Title: Proteomes of reporter-sorted cell populations from mouse gastruloids (1 to 162 of 650)

Gastruloids grown from mouse embryonic stem cells carrying fluorescent lineage reporters were dissociated with trypsin, and the cells were sorted by flow cytometry into populations positive for GFP (driven by Brachyury, a mesoderm and primitive streak marker), RFP (driven by SOX17, an endoderm marker) or a third, BFP reporter, plus the reporter-negative remainder. Equal numbers of cells were collected for each population.

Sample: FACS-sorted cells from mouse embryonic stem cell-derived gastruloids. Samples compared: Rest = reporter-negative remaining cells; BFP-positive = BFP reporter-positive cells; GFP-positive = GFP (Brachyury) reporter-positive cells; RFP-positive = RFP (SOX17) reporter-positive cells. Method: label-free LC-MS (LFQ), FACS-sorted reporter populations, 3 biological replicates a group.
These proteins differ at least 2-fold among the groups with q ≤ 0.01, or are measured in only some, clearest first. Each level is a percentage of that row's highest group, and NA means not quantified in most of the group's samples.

* Krt18, Keratin, type I cytoskeletal 18 — Rest = NA, BFP-positive = <1, GFP-positive = 1, RFP-positive = 100
* Hspb1, Heat shock protein beta-1 — Rest = 3, BFP-positive = 100, GFP-positive = 1, RFP-positive = 6
* Tdh, L-threonine 3-dehydrogenase, mitochondrial — Rest = 3, BFP-positive = 100, GFP-positive = <1, RFP-positive = 2
* Krt8, Keratin, type II cytoskeletal 8 — Rest = 5, BFP-positive = 3, GFP-positive = 7, RFP-positive = 100
* Crabp1, Cellular retinoic acid-binding protein 1 — Rest = 100, BFP-positive = 9, GFP-positive = 11, RFP-positive = 3
* Crabp2, Cellular retinoic acid-binding protein 2 — Rest = 100, BFP-positive = 18, GFP-positive = 52, RFP-positive = 4
* Emb, Embigin — Rest = 10, BFP-positive = 7, GFP-positive = 9, RFP-positive = 100
* Mvp, Major vault protein — Rest = 1, BFP-positive = 100, GFP-positive = NA, RFP-positive = NA
* Arg1, Arginase-1 — Rest = 2, BFP-positive = NA, GFP-positive = 100, RFP-positive = 4
* Pfkp, ATP-dependent 6-phosphofructokinase, platelet type — Rest = 3, BFP-positive = 100, GFP-positive = 2, RFP-positive = 5
* Dpysl5, Dihydropyrimidinase-related protein 5 — Rest = 67, BFP-positive = 4, GFP-positive = 65, RFP-positive = 100
* Lima1, LIM domain and actin-binding protein 1 — Rest = 12, BFP-positive = 100, GFP-positive = 7, RFP-positive = 13
* Ephx2, Bifunctional epoxide hydrolase 2 — Rest = 21, BFP-positive = 100, GFP-positive = 14, RFP-positive = 5
* Utf1, Undifferentiated embryonic cell transcription factor 1 — Rest = 6, BFP-positive = 100, GFP-positive = NA, RFP-positive = 3
* Cdx2, Homeobox protein CDX-2 — Rest = 68, BFP-positive = 7, GFP-positive = 100, RFP-positive = 7
* Dbn1, Drebrin — Rest = 100, BFP-positive = 4, GFP-positive = 66, RFP-positive = 71
* Mov10, Putative helicase MOV-10 — Rest = 7, BFP-positive = 100, GFP-positive = 21, RFP-positive = 32
* Dnmt3l, DNA (cytosine-5)-methyltransferase 3-like — Rest = 3, BFP-positive = 100, GFP-positive = NA, RFP-positive = 5
* Pou5f1, POU domain, class 5, transcription factor 1 — Rest = 12, BFP-positive = 100, GFP-positive = 15, RFP-positive = 5
* L1td1, LINE-1 type transposase domain-containing protein 1 — Rest = 21, BFP-positive = 100, GFP-positive = 14, RFP-positive = 13
* Enpp3, Ectonucleotide pyrophosphatase/phosphodiesterase family member 3 — Rest = 7, BFP-positive = 100, GFP-positive = 4, RFP-positive = 8
* Tuba3a, Tubulin alpha-3 chain — Rest = 4, BFP-positive = 100, GFP-positive = 3, RFP-positive = NA
* Podxl, Podocalyxin — Rest = 18, BFP-positive = 7, GFP-positive = 11, RFP-positive = 100
* Nes, Nestin — Rest = 100, BFP-positive = 4, GFP-positive = 94, RFP-positive = NA
* Rbmxl2 — Rest = 3, BFP-positive = 100, GFP-positive = 2, RFP-positive = 5
* Ckb, Creatine kinase B-type — Rest = 20, BFP-positive = 100, GFP-positive = 11, RFP-positive = 14
* Slc16a1, Monocarboxylate transporter 1 — Rest = 22, BFP-positive = 14, GFP-positive = 15, RFP-positive = 100
* Nfatc2ip, NFATC2-interacting protein — Rest = 8, BFP-positive = 100, GFP-positive = NA, RFP-positive = 9
* Cobl, Protein cordon-bleu — Rest = NA, BFP-positive = 100, GFP-positive = NA, RFP-positive = 6
* Jade1, Protein Jade-1 — Rest = NA, BFP-positive = 100, GFP-positive = 10, RFP-positive = 6
* Gfpt2, Glutamine--fructose-6-phosphate aminotransferase [isomerizing] 2 — Rest = 11, BFP-positive = 20, GFP-positive = 17, RFP-positive = 100
* Amot, Angiomotin — Rest = NA, BFP-positive = 4, GFP-positive = 6, RFP-positive = 100
* Gpx4, Phospholipid hydroperoxide glutathione peroxidase GPX4 — Rest = 19, BFP-positive = 100, GFP-positive = 14, RFP-positive = 20
* Flnc, Filamin-C — Rest = 100, BFP-positive = 7, GFP-positive = 94, RFP-positive = 68
* Greb1l, GREB1-like protein — Rest = 100, BFP-positive = 7, GFP-positive = 85, RFP-positive = 63
* Aldh1a2, Retinal dehydrogenase 2 — Rest = 6, BFP-positive = NA, GFP-positive = 100, RFP-positive = 10
* Ncam1, Neural cell adhesion molecule 1 — Rest = 100, BFP-positive = 6, GFP-positive = 74, RFP-positive = 6
* Upp1, Uridine phosphorylase 1 — Rest = 22, BFP-positive = 100, GFP-positive = 31, RFP-positive = 99
* Pxdn, Peroxidasin homolog — Rest = 56, BFP-positive = 5, GFP-positive = 56, RFP-positive = 100
* Hmga2, High mobility group protein HMGI-C — Rest = 78, BFP-positive = 11, GFP-positive = 45, RFP-positive = 100
* Jarid2, Protein Jumonji — Rest = 6, BFP-positive = 100, GFP-positive = 7, RFP-positive = 23
* Bcat1, Branched-chain-amino-acid aminotransferase, cytosolic — Rest = 48, BFP-positive = 100, GFP-positive = 48, RFP-positive = 16
* Dpysl2, Dihydropyrimidinase-related protein 2 — Rest = 100, BFP-positive = 17, GFP-positive = 78, RFP-positive = 61
* Krt19, Keratin, type I cytoskeletal 19 — Rest = NA, BFP-positive = NA, GFP-positive = 8, RFP-positive = 100
* Fn1, Fibronectin — Rest = 5, BFP-positive = 4, GFP-positive = 4, RFP-positive = 100
* Aldh1l1, Cytosolic 10-formyltetrahydrofolate dehydrogenase — Rest = 9, BFP-positive = 51, GFP-positive = 23, RFP-positive = 100
* Trim25, E3 ubiquitin/ISG15 ligase TRIM25 — Rest = 20, BFP-positive = 100, GFP-positive = 41, RFP-positive = 65
* Alox15, Polyunsaturated fatty acid lipoxygenase ALOX15 — Rest = 24, BFP-positive = 17, GFP-positive = 100, RFP-positive = 37
* Grsf1, G-rich sequence factor 1 — Rest = 39, BFP-positive = 53, GFP-positive = 100, RFP-positive = 13
* Ptgr1, Prostaglandin reductase 1 — Rest = 17, BFP-positive = 100, GFP-positive = 24, RFP-positive = 32
* Skt, Sickle tail protein — Rest = 8, BFP-positive = 100, GFP-positive = 9, RFP-positive = 75
* Nqo1, NAD(P)H dehydrogenase [quinone] 1 — Rest = 8, BFP-positive = 100, GFP-positive = 8, RFP-positive = 7
* H1-0, Histone H1.0 — Rest = 62, BFP-positive = 22, GFP-positive = 67, RFP-positive = 100
* Bdh1, D-beta-hydroxybutyrate dehydrogenase, mitochondrial — Rest = 19, BFP-positive = 100, GFP-positive = 17, RFP-positive = 21
* Ass1, Argininosuccinate synthase — Rest = 22, BFP-positive = 100, GFP-positive = 27, RFP-positive = 42
* Capn1, Calpain-1 catalytic subunit — Rest = NA, BFP-positive = 100, GFP-positive = 15, RFP-positive = 38
* Gss, Glutathione synthetase — Rest = 23, BFP-positive = 100, GFP-positive = 23, RFP-positive = 31
* Alpl, Alkaline phosphatase, tissue-nonspecific isozyme — Rest = 32, BFP-positive = 100, GFP-positive = 30, RFP-positive = 19
* Anxa4, Annexin A4 — Rest = 24, BFP-positive = 28, GFP-positive = 23, RFP-positive = 100
* Usp28, Ubiquitin carboxyl-terminal hydrolase 28 — Rest = 21, BFP-positive = 100, GFP-positive = 20, RFP-positive = 11
* Llgl2, LLGL scribble cell polarity complex component 2 — Rest = 18, BFP-positive = 100, GFP-positive = 21, RFP-positive = 43
* Flnb, Filamin-B — Rest = 28, BFP-positive = 35, GFP-positive = 26, RFP-positive = 100
* Arid3b, AT-rich interactive domain-containing protein 3B — Rest = 57, BFP-positive = 24, GFP-positive = 100, RFP-positive = 49
* Pdlim1, PDZ and LIM domain protein 1 — Rest = 25, BFP-positive = 100, GFP-positive = 21, RFP-positive = 22
* Top2b, DNA topoisomerase 2-beta — Rest = 100, BFP-positive = 25, GFP-positive = 91, RFP-positive = 87
* Gstm2, Glutathione S-transferase Mu 2 — Rest = 24, BFP-positive = 100, GFP-positive = 24, RFP-positive = 41
* Bcat2, Branched-chain-amino-acid aminotransferase, mitochondrial — Rest = 23, BFP-positive = 100, GFP-positive = 27, RFP-positive = 41
* Akap12, A-kinase anchor protein 12 — Rest = 52, BFP-positive = 100, GFP-positive = 31, RFP-positive = 24
* Macroh2a2, Core histone macro-H2A.2 — Rest = 73, BFP-positive = 25, GFP-positive = 69, RFP-positive = 100
* Gstm1, Glutathione S-transferase Mu 1 — Rest = 16, BFP-positive = 100, GFP-positive = 16, RFP-positive = 29
* Cth, Cystathionine gamma-lyase — Rest = 19, BFP-positive = 100, GFP-positive = 24, RFP-positive = 37
* Serpinh1, Serpin H1 — Rest = 61, BFP-positive = 21, GFP-positive = 76, RFP-positive = 100
* Ldhb, L-lactate dehydrogenase B chain — Rest = 25, BFP-positive = 100, GFP-positive = 44, RFP-positive = 45
* Ptk7, Inactive tyrosine-protein kinase 7 — Rest = 61, BFP-positive = 26, GFP-positive = 100, RFP-positive = 35
* Arid3a, AT-rich interactive domain-containing protein 3A — Rest = 70, BFP-positive = 19, GFP-positive = 100, RFP-positive = 70
* Esrp1, Epithelial splicing regulatory protein 1 — Rest = NA, BFP-positive = 38, GFP-positive = 13, RFP-positive = 100
* Zyx, Zyxin — Rest = 79, BFP-positive = 24, GFP-positive = 100, RFP-positive = 38
* Pml, Protein PML — Rest = 26, BFP-positive = 100, GFP-positive = 36, RFP-positive = 24
* H3-3a/H3-5, Histone H3.3 — Rest = 7, BFP-positive = 17, GFP-positive = 100, RFP-positive = 78
* Prxl2a, Peroxiredoxin-like 2A — Rest = 9, BFP-positive = 14, GFP-positive = 12, RFP-positive = 100
* Anxa5, Annexin A5 — Rest = 29, BFP-positive = 22, GFP-positive = 49, RFP-positive = 100
* Anln, Anillin — Rest = 21, BFP-positive = 100, GFP-positive = 23, RFP-positive = 18
* Hsd11b2, 11-beta-hydroxysteroid dehydrogenase type 2 — Rest = 13, BFP-positive = NA, GFP-positive = 21, RFP-positive = 100
* Slc1a4, Neutral amino acid transporter A — Rest = 69, BFP-positive = 16, GFP-positive = 100, RFP-positive = 37
* Rnf213, E3 ubiquitin-protein ligase RNF213 — Rest = 22, BFP-positive = 35, GFP-positive = 100, RFP-positive = 26
* Asns, Asparagine synthetase [glutamine-hydrolyzing] — Rest = 29, BFP-positive = 100, GFP-positive = 31, RFP-positive = 32
* Wdtc1, WD and tetratricopeptide repeats protein 1 — Rest = 6, BFP-positive = 100, GFP-positive = 10, RFP-positive = 7
* Zfp640 — Rest = 12, BFP-positive = 100, GFP-positive = 16, RFP-positive = 13
* Usp26, Ubiquitin carboxyl-terminal hydrolase 26 — Rest = 16, BFP-positive = 100, GFP-positive = 29, RFP-positive = 15
* Kif13b, Kinesin-like protein — Rest = 11, BFP-positive = 100, GFP-positive = 27, RFP-positive = 41
* Lhpp, Phospholysine phosphohistidine inorganic pyrophosphate phosphatase — Rest = 51, BFP-positive = 31, GFP-positive = 100, RFP-positive = 19
* Atp1b1, Sodium/potassium-transporting ATPase subunit beta-1 — Rest = 21, BFP-positive = 100, GFP-positive = 19, RFP-positive = 38
* Alg13, UDP-N-acetylglucosamine transferase subunit ALG13 — Rest = 9, BFP-positive = 100, GFP-positive = NA, RFP-positive = NA
* Pls3, Plastin-3 — Rest = 37, BFP-positive = 43, GFP-positive = 28, RFP-positive = 100
* Pdk1, [Pyruvate dehydrogenase (acetyl-transferring)] kinase isozyme 1, mitochondrial — Rest = 16, BFP-positive = 100, GFP-positive = 18, RFP-positive = 31
* Cotl1, Coactosin-like protein — Rest = 36, BFP-positive = 21, GFP-positive = 39, RFP-positive = 100
* Rif1, Telomere-associated protein RIF1 — Rest = 40, BFP-positive = 100, GFP-positive = 38, RFP-positive = 30
* Acot9/Acot10, Acyl-coenzyme A thioesterase 9, mitochondrial — Rest = 26, BFP-positive = 100, GFP-positive = 33, RFP-positive = 45
* Ftl1, Ferritin light chain 1 — Rest = 27, BFP-positive = 100, GFP-positive = 35, RFP-positive = 29
* Gnpnat1, Glucosamine 6-phosphate N-acetyltransferase — Rest = 24, BFP-positive = 100, GFP-positive = 40, RFP-positive = 51
* Hip1, Huntingtin-interacting protein 1 — Rest = 100, BFP-positive = 24, GFP-positive = 82, RFP-positive = 54
* Cbx2, Chromobox protein homolog 2 — Rest = 100, BFP-positive = 24, GFP-positive = 90, RFP-positive = 98
* Anxa11, Annexin A11 — Rest = 46, BFP-positive = 100, GFP-positive = 46, RFP-positive = 27
* Crmp1, Dihydropyrimidinase-related protein 1 — Rest = 88, BFP-positive = 27, GFP-positive = 100, RFP-positive = 36
* Golm1, Golgi membrane protein 1 — Rest = 100, BFP-positive = 28, GFP-positive = 66, RFP-positive = 94
* Cenpv, Centromere protein V — Rest = 37, BFP-positive = 100, GFP-positive = 28, RFP-positive = 30
* Hdac6, Protein deacetylase HDAC6 — Rest = 32, BFP-positive = 55, GFP-positive = 31, RFP-positive = 100
* Cald1, Caldesmon 1 — Rest = 49, BFP-positive = 22, GFP-positive = 44, RFP-positive = 100
* Slc2a1, Solute carrier family 2, facilitated glucose transporter member 1 — Rest = 100, BFP-positive = 25, GFP-positive = 79, RFP-positive = 95
* Zfp57, Zinc finger protein 57 — Rest = 13, BFP-positive = 100, GFP-positive = 12, RFP-positive = 18
* Fkbp11, Peptidyl-prolyl cis-trans isomerase FKBP11 — Rest = 19, BFP-positive = 38, GFP-positive = 22, RFP-positive = 100
* Resf1, Retroelement silencing factor 1 — Rest = 15, BFP-positive = 100, GFP-positive = 12, RFP-positive = 12
* Zscan10, Zinc finger and SCAN domain-containing protein 10 — Rest = 21, BFP-positive = 100, GFP-positive = 28, RFP-positive = 19
* Enah, Protein enabled homolog — Rest = 42, BFP-positive = 100, GFP-positive = 37, RFP-positive = 28
* Fabp3, Fatty acid-binding protein, heart — Rest = NA, BFP-positive = 100, GFP-positive = 13, RFP-positive = 28
* Tagln2, Transgelin-2 — Rest = 33, BFP-positive = 31, GFP-positive = 38, RFP-positive = 100
* Slc29a1, Equilibrative nucleoside transporter 1 — Rest = 22, BFP-positive = 100, GFP-positive = 14, RFP-positive = 40
* Grb7, Growth factor receptor-bound protein 7 — Rest = 35, BFP-positive = 26, GFP-positive = 17, RFP-positive = 100
* Cep55, Centrosomal protein of 55 kDa — Rest = 40, BFP-positive = 100, GFP-positive = 28, RFP-positive = 23
* Slc2a3, Solute carrier family 2, facilitated glucose transporter member 3 — Rest = 32, BFP-positive = 52, GFP-positive = 31, RFP-positive = 100
* Asph, Aspartyl/asparaginyl beta-hydroxylase — Rest = 67, BFP-positive = 29, GFP-positive = 62, RFP-positive = 100
* Prkra, Interferon-inducible double-stranded RNA-dependent protein kinase activator A — Rest = 100, BFP-positive = 26, GFP-positive = 90, RFP-positive = 82
* Marcksl1, MARCKS-related protein — Rest = 100, BFP-positive = 32, GFP-positive = 82, RFP-positive = 89
* Acp6, Lysophosphatidic acid phosphatase type 6 — Rest = 27, BFP-positive = 100, GFP-positive = 37, RFP-positive = 44
* Abcc4, ATP-binding cassette sub-family C member 4 — Rest = 14, BFP-positive = 100, GFP-positive = 11, RFP-positive = 14
* Capg, Macrophage-capping protein — Rest = 23, BFP-positive = 100, GFP-positive = 42, RFP-positive = 48
* Rbpms2, RNA-binding protein with multiple splicing 2 — Rest = 34, BFP-positive = 100, GFP-positive = 38, RFP-positive = 29
* Myh10, Myosin-10 — Rest = 100, BFP-positive = 36, GFP-positive = 87, RFP-positive = 79
* Map1b, Microtubule-associated protein 1B — Rest = 100, BFP-positive = 42, GFP-positive = 59, RFP-positive = 37
* Slc25a20, Mitochondrial carnitine/acylcarnitine carrier protein — Rest = 29, BFP-positive = 100, GFP-positive = 35, RFP-positive = 35
* Fabp5, Fatty acid-binding protein 5 — Rest = 100, BFP-positive = 25, GFP-positive = 57, RFP-positive = 38
* Ca3, Carbonic anhydrase 3 — Rest = 100, BFP-positive = 19, GFP-positive = 65, RFP-positive = 35
* Ube2s, Ubiquitin-conjugating enzyme E2 S — Rest = 26, BFP-positive = 100, GFP-positive = 30, RFP-positive = 25
* Cbr3, Carbonyl reductase [NADPH] 3 — Rest = 30, BFP-positive = 100, GFP-positive = 49, RFP-positive = 36
* Macf1, Actin cross-linking family 7 — Rest = 56, BFP-positive = 100, GFP-positive = 40, RFP-positive = 32
* Msi1, RNA-binding protein Musashi homolog 1 — Rest = 100, BFP-positive = 24, GFP-positive = 71, RFP-positive = 66
* Msh6, DNA mismatch repair protein Msh6 — Rest = 44, BFP-positive = 100, GFP-positive = 45, RFP-positive = 38
* Sord, Sorbitol dehydrogenase — Rest = 30, BFP-positive = 100, GFP-positive = 23, RFP-positive = 23
* Man2a1, Alpha-mannosidase 2 — Rest = 29, BFP-positive = 21, GFP-positive = 57, RFP-positive = 100
* Dock6, Dedicator of cytokinesis protein 6 — Rest = 20, BFP-positive = 100, GFP-positive = 17, RFP-positive = 27
* Agpat3, 1-acyl-sn-glycerol-3-phosphate acyltransferase gamma — Rest = 24, BFP-positive = NA, GFP-positive = 30, RFP-positive = 100
* H2bu2/H2bc26, H2B.U histone 2 — Rest = 59, BFP-positive = 31, GFP-positive = 71, RFP-positive = 100
* Marcks, Myristoylated alanine-rich C-kinase substrate — Rest = 100, BFP-positive = 29, GFP-positive = 72, RFP-positive = 95
* Elmo1, Engulfment and cell motility protein 1 — Rest = 37, BFP-positive = 28, GFP-positive = 35, RFP-positive = 100
* Ckap4, Cytoskeleton-associated protein 4 — Rest = 74, BFP-positive = 33, GFP-positive = 57, RFP-positive = 100
* Smtnl2, Smoothelin-like protein 2 — Rest = 30, BFP-positive = 100, GFP-positive = 24, RFP-positive = 19
* Igf2bp3, Insulin-like growth factor 2 mRNA-binding protein 3 — Rest = 91, BFP-positive = 40, GFP-positive = 89, RFP-positive = 100
* Stk26, Serine/threonine-protein kinase 26 — Rest = 22, BFP-positive = 26, GFP-positive = 44, RFP-positive = 100
* Peg10, Retrotransposon-derived protein PEG10 — Rest = 27, BFP-positive = 100, GFP-positive = 44, RFP-positive = 80
* Ifitm3, Interferon-induced transmembrane protein 3 — Rest = NA, BFP-positive = 100, GFP-positive = 18, RFP-positive = 17
* Dpysl3, Dihydropyrimidinase-related protein 3 — Rest = 52, BFP-positive = 30, GFP-positive = 45, RFP-positive = 100
* Tpm4, Tropomyosin alpha-4 chain — Rest = 85, BFP-positive = 32, GFP-positive = 79, RFP-positive = 100
* Kyat3, Kynurenine--oxoglutarate transaminase 3 — Rest = 28, BFP-positive = 100, GFP-positive = 25, RFP-positive = 32
* Tasor, Protein TASOR — Rest = 15, BFP-positive = 100, GFP-positive = 20, RFP-positive = 22
* Nfkb1, Nuclear factor NF-kappa-B p105 subunit — Rest = 20, BFP-positive = 61, GFP-positive = 32, RFP-positive = 100
* Tln2, Talin-2 — Rest = 29, BFP-positive = 27, GFP-positive = 34, RFP-positive = 100
* Nsd2, Histone-lysine N-methyltransferase NSD2 — Rest = 100, BFP-positive = 27, GFP-positive = 80, RFP-positive = 53
* Kpna2, Importin subunit alpha-1 — Rest = 69, BFP-positive = 100, GFP-positive = 72, RFP-positive = 40
* Sort1, Sortilin — Rest = 81, BFP-positive = 27, GFP-positive = 100, RFP-positive = 78
* Hmgn5, High mobility group nucleosome-binding domain-containing protein 5 — Rest = 100, BFP-positive = 31, GFP-positive = 59, RFP-positive = 35
* Chchd2, Coiled-coil-helix-coiled-coil-helix domain-containing protein 2 — Rest = 34, BFP-positive = 100, GFP-positive = 33, RFP-positive = 41
* Gpx1, Glutathione peroxidase 1 — Rest = 36, BFP-positive = 100, GFP-positive = 42, RFP-positive = 52

SOX17-RFP cells are rich in the simple-epithelial keratins 8 and 18, embigin and podocalyxin, consistent with an endoderm epithelium. Brachyury-GFP cells carry the most Cdx2 and arginase-1, in keeping with posterior mesoderm and axial progenitors. BFP-positive cells retain pluripotency-associated proteins such as Pou5f1, Utf1, Dnmt3l and L1td1. The reporter-negative cells are highest in Crabp1, Crabp2 and nestin, suggesting a neural-like identity.